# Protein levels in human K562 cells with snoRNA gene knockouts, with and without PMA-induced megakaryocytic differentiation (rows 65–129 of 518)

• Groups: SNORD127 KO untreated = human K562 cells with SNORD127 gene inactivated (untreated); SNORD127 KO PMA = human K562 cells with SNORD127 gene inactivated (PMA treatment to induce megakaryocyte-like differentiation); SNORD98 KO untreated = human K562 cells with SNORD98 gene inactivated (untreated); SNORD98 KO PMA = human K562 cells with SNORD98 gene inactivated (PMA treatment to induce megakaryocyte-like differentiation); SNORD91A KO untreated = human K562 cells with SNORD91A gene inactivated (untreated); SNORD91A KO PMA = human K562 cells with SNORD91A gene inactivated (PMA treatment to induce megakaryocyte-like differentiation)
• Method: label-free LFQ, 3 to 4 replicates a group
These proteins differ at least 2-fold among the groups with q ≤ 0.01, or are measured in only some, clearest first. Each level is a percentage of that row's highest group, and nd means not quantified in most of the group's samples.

{"symbol": "HMGCL", "SNORD127 KO untreated": 30, "SNORD127 KO PMA": 90, "SNORD98 KO untreated": 34, "SNORD98 KO PMA": 73, "SNORD91A KO untreated": 35, "SNORD91A KO PMA": 100}
{"symbol": "ASPH", "SNORD127 KO untreated": 38, "SNORD127 KO PMA": 96, "SNORD98 KO untreated": 38, "SNORD98 KO PMA": 100, "SNORD91A KO untreated": 46, "SNORD91A KO PMA": 99}
{"symbol": "ACSL1", "SNORD127 KO untreated": 36, "SNORD127 KO PMA": 92, "SNORD98 KO untreated": 34, "SNORD98 KO PMA": 76, "SNORD91A KO untreated": 43, "SNORD91A KO PMA": 100}
{"symbol": "ITGA2B", "SNORD127 KO untreated": "nd", "SNORD127 KO PMA": 79, "SNORD98 KO untreated": "nd", "SNORD98 KO PMA": 25, "SNORD91A KO untreated": 21, "SNORD91A KO PMA": 100}
{"symbol": "TJP2", "SNORD127 KO untreated": 41, "SNORD127 KO PMA": 81, "SNORD98 KO untreated": 28, "SNORD98 KO PMA": 74, "SNORD91A KO untreated": 36, "SNORD91A KO PMA": 100}
{"symbol": "EXOC3L2", "SNORD127 KO untreated": 18, "SNORD127 KO PMA": 100, "SNORD98 KO untreated": 18, "SNORD98 KO PMA": 74, "SNORD91A KO untreated": 25, "SNORD91A KO PMA": 39}
{"symbol": "PXN", "SNORD127 KO untreated": 47, "SNORD127 KO PMA": 93, "SNORD98 KO untreated": 44, "SNORD98 KO PMA": 100, "SNORD91A KO untreated": 36, "SNORD91A KO PMA": 83}
{"symbol": "FDXR", "SNORD127 KO untreated": 42, "SNORD127 KO PMA": 100, "SNORD98 KO untreated": 44, "SNORD98 KO PMA": 86, "SNORD91A KO untreated": 43, "SNORD91A KO PMA": 87}
{"symbol": "ACAA2", "SNORD127 KO untreated": 30, "SNORD127 KO PMA": 100, "SNORD98 KO untreated": 36, "SNORD98 KO PMA": 81, "SNORD91A KO untreated": 30, "SNORD91A KO PMA": 65}
{"symbol": "PFKFB2", "SNORD127 KO untreated": 35, "SNORD127 KO PMA": 100, "SNORD98 KO untreated": 35, "SNORD98 KO PMA": 94, "SNORD91A KO untreated": 40, "SNORD91A KO PMA": 80}
{"symbol": "ABCF2", "SNORD127 KO untreated": 100, "SNORD127 KO PMA": 47, "SNORD98 KO untreated": 91, "SNORD98 KO PMA": 52, "SNORD91A KO untreated": 76, "SNORD91A KO PMA": 40}
{"symbol": "PDK1", "SNORD127 KO untreated": 26, "SNORD127 KO PMA": 80, "SNORD98 KO untreated": 27, "SNORD98 KO PMA": 76, "SNORD91A KO untreated": 38, "SNORD91A KO PMA": 100}
{"symbol": "CDC45", "SNORD127 KO untreated": 100, "SNORD127 KO PMA": 49, "SNORD98 KO untreated": 93, "SNORD98 KO PMA": 42, "SNORD91A KO untreated": 87, "SNORD91A KO PMA": 38}
{"symbol": "MKI67", "SNORD127 KO untreated": 100, "SNORD127 KO PMA": 37, "SNORD98 KO untreated": 88, "SNORD98 KO PMA": 36, "SNORD91A KO untreated": 100, "SNORD91A KO PMA": 36}
{"symbol": "LMNA", "SNORD127 KO untreated": 38, "SNORD127 KO PMA": 81, "SNORD98 KO untreated": 33, "SNORD98 KO PMA": 76, "SNORD91A KO untreated": 36, "SNORD91A KO PMA": 100}
{"symbol": "CSDE1", "SNORD127 KO untreated": 100, "SNORD127 KO PMA": 40, "SNORD98 KO untreated": 78, "SNORD98 KO PMA": 37, "SNORD91A KO untreated": 79, "SNORD91A KO PMA": 38}
{"symbol": "KIF14", "SNORD127 KO untreated": 100, "SNORD127 KO PMA": 41, "SNORD98 KO untreated": 87, "SNORD98 KO PMA": 47, "SNORD91A KO untreated": 99, "SNORD91A KO PMA": 30}
{"symbol": "ADSS2", "SNORD127 KO untreated": 100, "SNORD127 KO PMA": 45, "SNORD98 KO untreated": 98, "SNORD98 KO PMA": 52, "SNORD91A KO untreated": 91, "SNORD91A KO PMA": 43}
{"symbol": "CHML", "SNORD127 KO untreated": 100, "SNORD127 KO PMA": 39, "SNORD98 KO untreated": 83, "SNORD98 KO PMA": 42, "SNORD91A KO untreated": 85, "SNORD91A KO PMA": 30}
{"symbol": "TANGO2", "SNORD127 KO untreated": 19, "SNORD127 KO PMA": 75, "SNORD98 KO untreated": "nd", "SNORD98 KO PMA": 48, "SNORD91A KO untreated": 28, "SNORD91A KO PMA": 100}
{"symbol": "PRKCA", "SNORD127 KO untreated": 32, "SNORD127 KO PMA": 100, "SNORD98 KO untreated": 26, "SNORD98 KO PMA": 95, "SNORD91A KO untreated": 21, "SNORD91A KO PMA": 88}
{"symbol": "TXNRD2", "SNORD127 KO untreated": 43, "SNORD127 KO PMA": 100, "SNORD98 KO untreated": 44, "SNORD98 KO PMA": 91, "SNORD91A KO untreated": 33, "SNORD91A KO PMA": 95}
{"symbol": "VCL", "SNORD127 KO untreated": 31, "SNORD127 KO PMA": 62, "SNORD98 KO untreated": 35, "SNORD98 KO PMA": 74, "SNORD91A KO untreated": 52, "SNORD91A KO PMA": 100}
{"symbol": "MYO1D", "SNORD127 KO untreated": 30, "SNORD127 KO PMA": 73, "SNORD98 KO untreated": 34, "SNORD98 KO PMA": 60, "SNORD91A KO untreated": 43, "SNORD91A KO PMA": 100}
{"symbol": "SPTA1", "SNORD127 KO untreated": 81, "SNORD127 KO PMA": 31, "SNORD98 KO untreated": 68, "SNORD98 KO PMA": 27, "SNORD91A KO untreated": 100, "SNORD91A KO PMA": 51}
{"symbol": "UGDH", "SNORD127 KO untreated": 47, "SNORD127 KO PMA": 100, "SNORD98 KO untreated": 50, "SNORD98 KO PMA": 87, "SNORD91A KO untreated": 39, "SNORD91A KO PMA": 77}
{"symbol": "GLB1", "SNORD127 KO untreated": 46, "SNORD127 KO PMA": 83, "SNORD98 KO untreated": 38, "SNORD98 KO PMA": 69, "SNORD91A KO untreated": 46, "SNORD91A KO PMA": 100}
{"symbol": "HPCAL1/HPCA", "SNORD127 KO untreated": 38, "SNORD127 KO PMA": 100, "SNORD98 KO untreated": 35, "SNORD98 KO PMA": 80, "SNORD91A KO untreated": 41, "SNORD91A KO PMA": 98}
{"symbol": "TXNDC9", "SNORD127 KO untreated": 100, "SNORD127 KO PMA": 36, "SNORD98 KO untreated": 73, "SNORD98 KO PMA": 40, "SNORD91A KO untreated": 99, "SNORD91A KO PMA": 36}
{"symbol": "ACAD10", "SNORD127 KO untreated": 20, "SNORD127 KO PMA": 100, "SNORD98 KO untreated": 27, "SNORD98 KO PMA": 70, "SNORD91A KO untreated": 22, "SNORD91A KO PMA": 72}
{"symbol": "KEAP1", "SNORD127 KO untreated": 100, "SNORD127 KO PMA": 34, "SNORD98 KO untreated": 84, "SNORD98 KO PMA": 37, "SNORD91A KO untreated": 91, "SNORD91A KO PMA": 31}
{"symbol": "CA1", "SNORD127 KO untreated": 99, "SNORD127 KO PMA": 31, "SNORD98 KO untreated": 86, "SNORD98 KO PMA": 33, "SNORD91A KO untreated": 100, "SNORD91A KO PMA": 45}
{"symbol": "SPNS1", "SNORD127 KO untreated": 38, "SNORD127 KO PMA": 100, "SNORD98 KO untreated": 32, "SNORD98 KO PMA": 73, "SNORD91A KO untreated": 35, "SNORD91A KO PMA": 87}
{"symbol": "AGPS", "SNORD127 KO untreated": 100, "SNORD127 KO PMA": 42, "SNORD98 KO untreated": 86, "SNORD98 KO PMA": 38, "SNORD91A KO untreated": 81, "SNORD91A KO PMA": 43}
{"symbol": "TST", "SNORD127 KO untreated": 48, "SNORD127 KO PMA": 88, "SNORD98 KO untreated": 40, "SNORD98 KO PMA": 79, "SNORD91A KO untreated": 49, "SNORD91A KO PMA": 100}
{"symbol": "MAGEB2", "SNORD127 KO untreated": 78, "SNORD127 KO PMA": 100, "SNORD98 KO untreated": 68, "SNORD98 KO PMA": 87, "SNORD91A KO untreated": 35, "SNORD91A KO PMA": 54}
{"symbol": "MECP2", "SNORD127 KO untreated": 37, "SNORD127 KO PMA": 76, "SNORD98 KO untreated": 34, "SNORD98 KO PMA": 100, "SNORD91A KO untreated": 34, "SNORD91A KO PMA": 100}
{"symbol": "DECR1", "SNORD127 KO untreated": 41, "SNORD127 KO PMA": 80, "SNORD98 KO untreated": 40, "SNORD98 KO PMA": 68, "SNORD91A KO untreated": 44, "SNORD91A KO PMA": 100}
{"symbol": "DUT", "SNORD127 KO untreated": 100, "SNORD127 KO PMA": 50, "SNORD98 KO untreated": 87, "SNORD98 KO PMA": 48, "SNORD91A KO untreated": 92, "SNORD91A KO PMA": 45}
{"symbol": "ATP2A3", "SNORD127 KO untreated": 43, "SNORD127 KO PMA": 100, "SNORD98 KO untreated": 48, "SNORD98 KO PMA": 96, "SNORD91A KO untreated": 40, "SNORD91A KO PMA": 98}
{"symbol": "ALDH6A1", "SNORD127 KO untreated": 42, "SNORD127 KO PMA": 100, "SNORD98 KO untreated": 36, "SNORD98 KO PMA": 85, "SNORD91A KO untreated": 31, "SNORD91A KO PMA": 82}
{"symbol": "ALDH2", "SNORD127 KO untreated": 44, "SNORD127 KO PMA": 87, "SNORD98 KO untreated": 44, "SNORD98 KO PMA": 75, "SNORD91A KO untreated": 51, "SNORD91A KO PMA": 100}
{"symbol": "PIR", "SNORD127 KO untreated": 44, "SNORD127 KO PMA": 41, "SNORD98 KO untreated": 34, "SNORD98 KO PMA": 42, "SNORD91A KO untreated": 100, "SNORD91A KO PMA": 72}
{"symbol": "CAPRIN1", "SNORD127 KO untreated": 100, "SNORD127 KO PMA": 51, "SNORD98 KO untreated": 87, "SNORD98 KO PMA": 49, "SNORD91A KO untreated": 73, "SNORD91A KO PMA": 37}
{"symbol": "MICAL2", "SNORD127 KO untreated": 35, "SNORD127 KO PMA": 97, "SNORD98 KO untreated": 34, "SNORD98 KO PMA": 100, "SNORD91A KO untreated": 23, "SNORD91A KO PMA": 59}
{"symbol": "EEF1A2", "SNORD127 KO untreated": 25, "SNORD127 KO PMA": 47, "SNORD98 KO untreated": 30, "SNORD98 KO PMA": 42, "SNORD91A KO untreated": 83, "SNORD91A KO PMA": 100}
{"symbol": "PI4K2A", "SNORD127 KO untreated": 33, "SNORD127 KO PMA": 100, "SNORD98 KO untreated": 35, "SNORD98 KO PMA": 89, "SNORD91A KO untreated": 38, "SNORD91A KO PMA": 98}
{"symbol": "SPAG5", "SNORD127 KO untreated": 100, "SNORD127 KO PMA": 37, "SNORD98 KO untreated": 97, "SNORD98 KO PMA": 40, "SNORD91A KO untreated": 93, "SNORD91A KO PMA": 25}
{"symbol": "ANXA3", "SNORD127 KO untreated": "nd", "SNORD127 KO PMA": 59, "SNORD98 KO untreated": 22, "SNORD98 KO PMA": 56, "SNORD91A KO untreated": 35, "SNORD91A KO PMA": 100}
{"symbol": "RDH10", "SNORD127 KO untreated": 50, "SNORD127 KO PMA": 95, "SNORD98 KO untreated": 44, "SNORD98 KO PMA": 82, "SNORD91A KO untreated": 36, "SNORD91A KO PMA": 100}
{"symbol": "NES", "SNORD127 KO untreated": 23, "SNORD127 KO PMA": 100, "SNORD98 KO untreated": 24, "SNORD98 KO PMA": 77, "SNORD91A KO untreated": 16, "SNORD91A KO PMA": 93}
{"symbol": "ARL15", "SNORD127 KO untreated": 40, "SNORD127 KO PMA": 78, "SNORD98 KO untreated": 39, "SNORD98 KO PMA": 67, "SNORD91A KO untreated": 49, "SNORD91A KO PMA": 100}
{"symbol": "NT5DC2", "SNORD127 KO untreated": 32, "SNORD127 KO PMA": 100, "SNORD98 KO untreated": 39, "SNORD98 KO PMA": 76, "SNORD91A KO untreated": 56, "SNORD91A KO PMA": 75}
{"symbol": "FADS3", "SNORD127 KO untreated": 23, "SNORD127 KO PMA": 100, "SNORD98 KO untreated": 28, "SNORD98 KO PMA": 91, "SNORD91A KO untreated": 31, "SNORD91A KO PMA": 99}
{"symbol": "DLGAP5", "SNORD127 KO untreated": 88, "SNORD127 KO PMA": 29, "SNORD98 KO untreated": 67, "SNORD98 KO PMA": 34, "SNORD91A KO untreated": 100, "SNORD91A KO PMA": 28}
{"symbol": "TGM2", "SNORD127 KO untreated": 55, "SNORD127 KO PMA": 92, "SNORD98 KO untreated": 57, "SNORD98 KO PMA": 87, "SNORD91A KO untreated": 49, "SNORD91A KO PMA": 100}
{"symbol": "ARHGAP18", "SNORD127 KO untreated": 44, "SNORD127 KO PMA": 65, "SNORD98 KO untreated": 39, "SNORD98 KO PMA": 54, "SNORD91A KO untreated": 61, "SNORD91A KO PMA": 100}
{"symbol": "LGALS1", "SNORD127 KO untreated": 49, "SNORD127 KO PMA": 100, "SNORD98 KO untreated": 41, "SNORD98 KO PMA": 90, "SNORD91A KO untreated": 44, "SNORD91A KO PMA": 98}
{"symbol": "SEC24D", "SNORD127 KO untreated": 35, "SNORD127 KO PMA": 80, "SNORD98 KO untreated": 47, "SNORD98 KO PMA": 100, "SNORD91A KO untreated": 29, "SNORD91A KO PMA": 71}
{"symbol": "MBOAT7", "SNORD127 KO untreated": 42, "SNORD127 KO PMA": 100, "SNORD98 KO untreated": 42, "SNORD98 KO PMA": 96, "SNORD91A KO untreated": 41, "SNORD91A KO PMA": 88}
{"symbol": "DHCR24", "SNORD127 KO untreated": 98, "SNORD127 KO PMA": 46, "SNORD98 KO untreated": 88, "SNORD98 KO PMA": 41, "SNORD91A KO untreated": 100, "SNORD91A KO PMA": 38}
{"symbol": "POLA2", "SNORD127 KO untreated": 81, "SNORD127 KO PMA": 46, "SNORD98 KO untreated": 86, "SNORD98 KO PMA": 48, "SNORD91A KO untreated": 100, "SNORD91A KO PMA": 35}
{"symbol": "PCNA", "SNORD127 KO untreated": 100, "SNORD127 KO PMA": 50, "SNORD98 KO untreated": 84, "SNORD98 KO PMA": 47, "SNORD91A KO untreated": 84, "SNORD91A KO PMA": 43}
{"symbol": "DNMT1", "SNORD127 KO untreated": 100, "SNORD127 KO PMA": 55, "SNORD98 KO untreated": 91, "SNORD98 KO PMA": 45, "SNORD91A KO untreated": 86, "SNORD91A KO PMA": 47}
{"symbol": "PPA2", "SNORD127 KO untreated": 46, "SNORD127 KO PMA": 94, "SNORD98 KO untreated": 46, "SNORD98 KO PMA": 92, "SNORD91A KO untreated": 46, "SNORD91A KO PMA": 100}